## Proteome of wild-type and MARCKS-knockout immortalized mouse macrophages over an LPS time course (1 to 208 of 835)

Immortalized mouse macrophages, either wild type or carrying a CRISPR-Cas9 knockout of MARCKS, were left untreated or stimulated with 100 ng/ml bacterial lipopolysaccharide (LPS) for 1, 6 or 24 hours. Whole-cell lysates were then profiled by label-free proteomics. LPS activates macrophages through toll-like receptor 4 and drives an inflammatory programme. MARCKS is a myristoylated membrane-associated protein that binds actin and phosphoinositides, is phosphorylated by protein kinase C, and is itself induced by LPS.

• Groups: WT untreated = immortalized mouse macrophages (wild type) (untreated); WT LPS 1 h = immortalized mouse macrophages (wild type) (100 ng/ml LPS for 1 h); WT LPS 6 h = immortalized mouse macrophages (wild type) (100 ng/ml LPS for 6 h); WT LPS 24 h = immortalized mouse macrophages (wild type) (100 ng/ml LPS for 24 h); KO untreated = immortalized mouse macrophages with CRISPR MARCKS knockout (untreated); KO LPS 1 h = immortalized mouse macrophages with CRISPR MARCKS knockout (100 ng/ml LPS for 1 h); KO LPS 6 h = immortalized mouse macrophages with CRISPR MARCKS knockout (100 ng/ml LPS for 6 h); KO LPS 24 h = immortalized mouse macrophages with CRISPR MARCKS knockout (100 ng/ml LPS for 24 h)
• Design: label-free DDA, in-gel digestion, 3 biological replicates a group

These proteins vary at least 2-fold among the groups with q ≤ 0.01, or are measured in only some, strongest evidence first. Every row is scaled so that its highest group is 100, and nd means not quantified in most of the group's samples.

Symbol	Protein name	WT untreated	WT LPS 1 h	WT LPS 6 h	WT LPS 24 h	KO untreated	KO LPS 1 h	KO LPS 6 h	KO LPS 24 h
Acod1	Cis-aconitate decarboxylase	<1	<1	54	85	<1	<1	65	100
Ptgs2	Prostaglandin G/H synthase 2	<1	<1	75	60	<1	3	100	81
Igf2bp3	Insulin-like growth factor 2 mRNA-binding protein 3	58	58	88	100	1	<1	36	38
Saa3	Serum amyloid A-3 protein	1	2	16	58	2	2	25	100
Irak3	Interleukin-1 receptor-associated kinase 3	6	4	19	100	5	7	14	93
F13a1	Coagulation factor XIII A chain	25	28	7	7	100	96	22	21
Tnip1	TNFAIP3-interacting protein 1	60	1	78	97	60	59	89	100
Mycbp	c-Myc-binding protein	23	nd	89	100	2	28	70	62
Ndrg1	Protein NDRG1	57	35	10	3	100	88	27	7
Slc7a11	Cystine/glutamate transporter	nd	2	8	100	nd	2	5	49
Pgpep1	Pyroglutamyl-peptidase 1	46	29	4	15	99	100	20	19
Arg1	Arginase-1	43	38	12	13	100	91	24	26
Tsr2	Pre-rRNA-processing protein TSR2 homolog	20	25	100	52	1	27	62	69
Cbr2	Carbonyl reductase [NADPH] 2	48	42	13	16	100	87	33	30
Pik3ap1	Phosphoinositide 3-kinase adapter protein 1	15	16	33	81	21	20	32	100
Ca13	Carbonic anhydrase 13	11	13	29	83	12	8	67	100
Colec12	Collectin-12	87	76	37	7	100	77	36	25
Ldhb	L-lactate dehydrogenase B chain	81	100	29	8	80	87	39	35
Cd14	Monocyte differentiation antigen CD14	9	15	90	28	11	16	100	32
Syf2	Pre-mRNA-splicing factor SYF2	39	4	54	54	2	3	100	64
Bcat1	Branched-chain-amino-acid aminotransferase, cytosolic	34	31	70	100	20	12	55	76
Sod2	Superoxide dismutase [Mn], mitochondrial	27	27	35	100	27	25	36	100
Stap1	Signal-transducing adaptor protein 1	13	14	42	98	11	16	43	100
Selenbp1	Methanethiol oxidase	65	63	29	28	100	97	39	36
Csf1r	Macrophage colony-stimulating factor 1 receptor	69	28	23	18	100	25	26	24
Itga6	Integrin alpha-6	100	96	73	26	66	63	53	17
Fam241a	Uncharacterized protein FAM241A	2	23	62	84	4	13	95	100
Acox3	Peroxisomal acyl-coenzyme A oxidase 3	58	59	8	12	98	100	40	9
Anxa2	Annexin A2	86	83	33	30	100	93	42	39
P2rx7	P2X purinoceptor 7	97	100	38	27	28	23	10	10
Tomm20	Mitochondrial import receptor subunit TOM20 homolog	46	11	100	94	16	22	71	67
Il1a	Interleukin-1 alpha	15	17	45	82	20	21	64	100
Gsn	Gelsolin	62	72	30	28	100	95	37	41
Ppp2r2d	Serine/threonine-protein phosphatase 2A 55 kDa regulatory subunit B delta isoform	85	81	16	14	100	82	18	16
Fn1	Fibronectin	71	100	12	18	90	87	12	20
Fiz1	Flt3-interacting zinc finger protein 1	29	14	100	64	16	18	87	56
Ifitm3	Interferon-induced transmembrane protein 3	24	26	61	82	34	35	72	100
Adss1	Adenylosuccinate synthetase isozyme 1	77	78	28	20	97	100	38	33
Crat	Carnitine O-acetyltransferase	33	59	85	90	2	65	98	100
Fau	Ubiquitin-like FUBI-ribosomal protein eS30 fusion protein	24	13	100	58	12	20	80	52
Gpnmb	Transmembrane glycoprotein NMB	77	70	38	29	100	95	49	38
Abcd2	ATP-binding cassette sub-family D member 2	70	80	30	8	100	94	41	15
Mical1	[F-actin]-monooxygenase MICAL1	57	81	13	18	100	100	28	12
Themis2	Protein THEMIS2	60	100	31	20	67	66	40	12
Aldoc	Fructose-bisphosphate aldolase C	63	58	31	32	100	97	47	46
Akr1b8	Aldose reductase-related protein 2	56	53	28	38	81	100	44	54
Llph	Protein LLP homolog	36	5	96	74	21	18	100	66
Nbea	Neurobeachin	73	74	18	18	76	100	11	25
Lyz2	Lysozyme C-2	81	73	28	46	100	79	33	49
Il1b	Interleukin-1 beta	nd	nd	74	16	nd	nd	100	16
Rpl27a	Large ribosomal subunit protein uL15	36	28	100	72	24	26	80	62
Spc24	Kinetochore protein Spc24	29	63	86	96	30	6	100	79
Helz2	3'-5' exoribonuclease HELZ2	16	20	36	83	21	8	74	100
Tgfbi	Transforming growth factor-beta-induced protein ig-h3	97	100	13	15	93	90	22	21
Lrrc25	Leucine-rich repeat-containing protein 25	20	18	50	94	22	20	48	100
Rigi	Antiviral innate immune response receptor RIG-I	16	19	38	63	19	29	53	100
Thoc5	THO complex subunit 5 homolog	69	92	25	28	81	100	24	27
Lgals3	Galectin-3	70	77	33	28	100	95	45	35
Tbl1xr1	F-box-like/WD repeat-containing protein TBL1XR1	42	69	12	5	100	56	21	5
Mrc1	Macrophage mannose receptor 1	46	50	45	28	100	95	83	43
Ing5	Inhibitor of growth protein 5	14	42	100	76	nd	11	70	71
Q8R092	Protein C1orf43 homolog	87	84	20	27	89	100	24	25
Ankrd28	Serine/threonine-protein phosphatase 6 regulatory ankyrin repeat subunit A	59	100	17	21	98	68	21	21
Cth	Cystathionine gamma-lyase	36	42	28	100	34	30	22	48
Chmp2b	Charged multivesicular body protein 2b	22	23	28	86	26	17	35	100
Afg3l1	Mitochondrial inner membrane m-AAA protease component AFG3L1	78	70	100	68	13	21	51	63
Slc15a3	Solute carrier family 15 member 3	6	18	47	98	16	21	32	100
Luc7l	Putative RNA-binding protein Luc7-like 1	75	100	26	26	100	96	22	26
Rpl35	Large ribosomal subunit protein uL29	39	34	100	77	25	27	97	69
Hmgb3	High mobility group protein B3	29	18	100	58	14	6	80	43
Kgd4	Alpha-ketoglutarate dehydrogenase component 4	85	53	19	18	100	76	15	18
Clec7a	C-type lectin domain family 7 member A	50	42	28	11	71	63	100	nd
Slc37a2	Glucose-6-phosphate exchanger SLC37A2	75	75	20	24	100	95	34	29
Icam1	Intercellular adhesion molecule 1	17	23	92	91	23	30	78	100
Efemp1	EGF-containing fibulin-like extracellular matrix protein 1	73	99	16	15	100	85	nd	15
Atp2a3	Sarcoplasmic/endoplasmic reticulum calcium ATPase 3	100	35	6	6	49	43	11	15
Vat1	Synaptic vesicle membrane protein VAT-1 homolog	82	80	35	34	100	99	39	35
Kctd5	BTB/POZ domain-containing protein KCTD5	41	7	66	95	30	15	100	78
Q9CYI0	Protein Njmu-R1	8	14	76	100	47	40	75	92
Gle1	mRNA export factor GLE1	5	44	93	85	5	47	100	53
Il16	Pro-interleukin-16	82	100	14	7	37	33	nd	4
Tcf25	Ribosome quality control complex subunit TCF25	67	100	19	22	85	85	22	21
Arhgap45	Rho GTPase-activating protein 45	100	90	44	26	89	87	45	37
Col1a1	Collagen alpha-1(I) chain	75	92	3	10	100	92	16	12
Pla2g15	Lysosomal phospholipase A and acyltransferase	89	70	45	13	100	96	45	20
Cmpk2	UMP-CMP kinase 2, mitochondrial	27	31	52	58	33	44	100	92
Gnpda1	Glucosamine-6-phosphate deaminase 1	85	85	28	26	100	84	26	29
Mrpl48	Large ribosomal subunit protein mL48	97	100	21	24	97	74	26	30
Etnk1	Ethanolamine kinase 1	13	12	62	35	14	19	100	62
Paox	Peroxisomal N(1)-acetyl-spermine/spermidine oxidase	88	91	28	17	100	100	37	23
Ehd1	EH domain-containing protein 1	34	37	57	100	40	36	60	92
Armh3	Armadillo-like helical domain-containing protein 3	88	98	21	36	90	100	29	31
Tlr2	Toll-like receptor 2	33	32	90	74	32	32	100	84
Clybl	Citramalyl-CoA lyase, mitochondrial	93	89	20	15	77	100	44	30
Rabl3	Rab-like protein 3	69	98	25	23	90	100	28	26
Marcksl1	MARCKS-related protein	24	23	100	80	29	31	77	68
Mkln1	Muskelin	49	100	21	25	61	89	21	22
Cxcl10	C-X-C motif chemokine 10	nd	nd	45	10	nd	nd	100	24
Tmem126b	Complex I assembly factor TMEM126B, mitochondrial	60	100	16	19	94	68	20	23
Clec12a	C-type lectin domain family 12 member A	nd	nd	52	24	2	nd	37	100
Map2k1	Dual specificity mitogen-activated protein kinase kinase 1	83	99	29	34	100	99	29	34
Gstp1	Glutathione S-transferase P 1	100	72	45	37	87	80	42	30
Pno1	RNA-binding protein PNO1	79	98	29	31	100	86	29	32
Rps19bp1	Active regulator of SIRT1	89	96	25	33	99	100	33	35
Nadk	NAD kinase	6	10	27	87	16	4	17	100
Apoe	Apolipoprotein E	43	22	28	18	100	56	79	29
Epn1	Epsin-1	53	100	23	27	85	78	25	23
Thtpa	Thiamine-triphosphatase	55	83	24	29	68	100	28	24
Pde6d	Retinal rod rhodopsin-sensitive cGMP 3',5'-cyclic phosphodiesterase subunit delta	62	87	29	17	83	100	21	23
Apobr	Apolipoprotein B receptor	86	90	27	30	100	90	28	32
Ptgr2	Prostaglandin reductase 2	52	100	20	21	99	91	19	18
Txndc5	Thioredoxin domain-containing protein 5	81	100	33	35	97	85	33	35
Marcks	Myristoylated alanine-rich C-kinase substrate	25	22	75	100	nd	nd	nd	nd
Cd36	Platelet glycoprotein 4	22	19	17	14	100	100	64	77
Rusf1	RUS family member 1	80	95	28	35	88	100	34	29
Smndc1	Survival of motor neuron-related-splicing factor 30	28	5	100	45	11	9	67	41
Dnajc15	DnaJ homolog subfamily C member 15	26	42	69	100	38	6	97	90
Vsir	V-type immunoglobulin domain-containing suppressor of T-cell activation	65	39	23	nd	100	45	23	11
Rraga	Ras-related GTP-binding protein A	67	81	22	16	100	79	21	23
Ptma	Prothymosin alpha	35	22	100	82	30	44	85	62
Eno3	Beta-enolase	79	68	45	27	100	98	62	53
Rplp2	Large ribosomal subunit protein P2	30	14	100	80	22	43	79	54
Gpr84	G-protein coupled receptor 84	21	18	90	65	32	32	100	87
Anxa4	Annexin A4	68	69	32	35	100	82	40	37
Rpl23a	Large ribosomal subunit protein uL23	49	44	100	84	34	36	90	74
Ech1	Delta(3,5)-Delta(2,4)-dienoyl-CoA isomerase, mitochondrial	43	54	49	11	100	84	61	17
Dctpp1	dCTP pyrophosphatase 1	14	5	100	82	29	43	79	81
Rps26	Small ribosomal subunit protein eS26	47	43	100	87	38	34	89	77
Lrp1	Prolow-density lipoprotein receptor-related protein 1	88	86	51	34	100	90	51	43
Cd28	T-cell-specific surface glycoprotein CD28	48	45	74	21	61	56	100	23
Fcgr3	Low affinity immunoglobulin gamma Fc region receptor III	100	82	43	5	85	83	58	21
Itgav	Integrin alpha-V	87	86	50	38	100	92	51	35
Ccdc137	Coiled-coil domain-containing protein 137	28	32	49	88	36	34	44	100
Retreg3	Reticulophagy regulator 3	48	67	nd	16	67	100	18	11
Rpl24	Large ribosomal subunit protein eL24	44	35	100	79	31	30	88	75
Fabp4	Fatty acid-binding protein, adipocyte	53	56	42	38	100	97	65	50
Aldh2	Aldehyde dehydrogenase, mitochondrial	85	86	49	44	99	100	55	48
Ctsd	Cathepsin D	91	82	43	43	100	95	46	44
Engase	Cytosolic endo-beta-N-acetylglucosaminidase	78	100	13	21	73	42	11	19
Bora	Protein aurora borealis	32	42	95	46	31	3	66	100
Amdhd2	N-acetylglucosamine-6-phosphate deacetylase	56	68	23	37	82	100	50	49
Cul2	Cullin-2	67	100	26	29	97	88	28	33
Tgm2	Protein-glutamine gamma-glutamyltransferase 2	58	93	29	40	72	100	33	46
Gsr	Glutathione reductase, mitochondrial	51	53	35	86	73	79	45	100
Cpd	Carboxypeptidase D	30	36	90	77	34	37	100	99
Baiap2	BAR/IMD domain-containing adapter protein 2	58	100	32	12	85	50	17	13
Asb6	Ankyrin repeat and SOCS box protein 6	9	20	35	100	7	20	33	76
Prkci	Protein kinase C iota type	79	100	30	43	95	98	37	32
Esd	S-formylglutathione hydrolase	82	79	40	74	100	95	50	80
Fancg	Fanconi anemia group G protein homolog	80	100	23	27	86	99	25	27
N4bp1	NEDD4-binding protein 1	33	35	32	40	16	5	68	100
Irgm1	Immunity-related GTPase family M protein 1	10	24	70	82	17	51	100	94
Q9D937	Uncharacterized protein C11orf98 homolog	33	23	100	76	18	17	75	36
Atp2a1	Sarcoplasmic/endoplasmic reticulum calcium ATPase 1	46	51	13	30	56	100	13	8
Aif1	Allograft inflammatory factor 1	14	nd	100	68	24	34	81	71
Oasl1	2'-5'-oligoadenylate synthase-like protein 1	14	47	79	78	51	52	100	96
Pes1	Pescadillo homolog	74	100	31	33	88	90	33	34
Sdc4	Syndecan-4	nd	26	76	16	14	23	100	19
Abhd12	Lysophosphatidylserine lipase ABHD12	76	76	50	39	94	100	59	46
Lrrc58	Leucine-rich repeat-containing protein 58	91	89	100	15	62	95	85	19
Ogfr	Opioid growth factor receptor	43	44	82	89	17	8	57	100
Lgmn	Legumain	89	74	48	37	100	89	54	41
Fam111a	Serine protease FAM111A	68	63	35	100	42	49	12	69
Sec14l1	SEC14-like protein 1	24	10	nd	100	18	20	39	10
Mlkl	Mixed lineage kinase domain-like protein	22	27	68	100	27	60	81	99
Prkrip1	PRKR-interacting protein 1	17	23	94	100	13	32	45	49
Gstm1	Glutathione S-transferase Mu 1	71	68	38	50	100	90	54	52
Cyp4f3	Cytochrome P450 4F3	23	21	15	14	53	100	28	12
Cyria	CYFIP-related Rac1 interactor A	26	23	38	86	38	21	45	100
Tap2	Antigen peptide transporter 2	73	100	16	34	64	88	17	37
Cdk12	Cyclin-dependent kinase 12	42	28	100	86	14	71	80	71
Strap	Serine-threonine kinase receptor-associated protein	54	100	30	32	73	80	33	30
Plscr1	Phospholipid scramblase 1	32	22	96	100	6	24	41	83
Slc7a2	Cationic amino acid transporter 2	37	41	45	94	13	63	71	100
Mcrip2	MAPK regulated corepressor interacting protein 2	7	7	94	92	9	4	100	67
Tmsb4x	Thymosin beta-4	23	21	70	100	24	41	71	68
Slc4a7	Sodium bicarbonate cotransporter 3	36	20	55	85	56	57	62	100
Tmem176b	Transmembrane protein 176B	32	26	69	71	34	38	76	100
C1d	Nuclear nucleic acid-binding protein C1D	nd	4	80	98	nd	5	90	100
Hck	Tyrosine-protein kinase HCK	25	29	27	77	35	43	45	100
Txnrd2	Thioredoxin reductase 2, mitochondrial	85	100	34	30	96	98	33	40
Prmt9	Protein arginine N-methyltransferase 9	nd	100	78	89	nd	10	19	87
Naga	Alpha-N-acetylgalactosaminidase	30	31	12	10	100	38	16	21
Ankh	Mineralization regulator ANKH	10	nd	67	nd	21	100	59	48
Myo1f	Unconventional myosin-If	100	76	41	33	98	100	40	41
Gtf2h2	General transcription factor IIH subunit 2	44	45	100	75	36	38	76	75
Rps6ka5	Ribosomal protein S6 kinase alpha-5	78	58	21	46	74	100	35	19
Tmem177	Transmembrane protein 177	100	51	14	19	78	84	18	19
Ncor1	Nuclear receptor corepressor 1	79	95	24	31	80	100	30	23
Abl2	Tyrosine-protein kinase ABL2	52	100	27	37	72	100	31	31
Lgals9	Galectin-9	15	31	27	90	34	32	51	100
Arrdc1	Arrestin domain-containing protein 1	63	100	23	19	81	63	19	22
Rpl36a	Large ribosomal subunit protein eL42	17	27	100	69	20	36	76	78
Rsrc1	Serine/Arginine-related protein 53	69	100	22	14	nd	nd	nd	19
Tor3a	Torsin-3A	33	11	61	79	9	14	32	100
Esf1	ESF1 homolog	42	42	100	90	32	40	80	91
Cnot10	CCR4-NOT transcription complex subunit 10	58	100	30	39	88	90	35	36
Gpatch4	G patch domain-containing protein 4	30	11	100	96	23	22	78	93
Elmo2	Engulfment and cell motility protein 2	92	100	17	7	36	63	19	12
Vim	Vimentin	88	98	56	48	99	100	65	57
Nme1	Nucleoside diphosphate kinase A	73	100	35	39	79	93	38	40
Ctsh	Pro-cathepsin H	78	62	44	23	100	94	82	47
Ppp1r14b	Protein phosphatase 1 regulatory subunit 14B	8	nd	73	66	23	32	100	56
Acsf2	Medium-chain acyl-CoA ligase ACSF2, mitochondrial	93	85	42	40	100	100	53	44
Cd84	SLAM family member 5	96	94	30	20	100	87	48	34
Etfdh	Electron transfer flavoprotein-ubiquinone oxidoreductase, mitochondrial	81	78	38	17	100	55	44	37
Glipr1	Glioma pathogenesis-related protein 1	85	56	17	6	100	5	11	9
Ldlrap1	Low density lipoprotein receptor adapter protein 1	100	95	28	17	99	87	28	29

Classic LPS-response proteins, including the itaconate-producing enzyme Acod1, cyclooxygenase-2 (Ptgs2), serum amyloid A3 and Irak3, are low at baseline and 1 h and then rise at 6 to 24 h in both genotypes, and mitochondrial Sod2 peaks at 24 h. Some proteins differ between genotypes regardless of stimulation, for example F13a1, Arg1 and Cd36, which are higher in the knockout, and P2rx7, which is higher in wild type. Because each genotype is a separately derived cell line, such baseline differences may partly reflect clonal variation rather than loss of MARCKS. The replicates are repeat cultures of one cell line per genotype, not separate animals.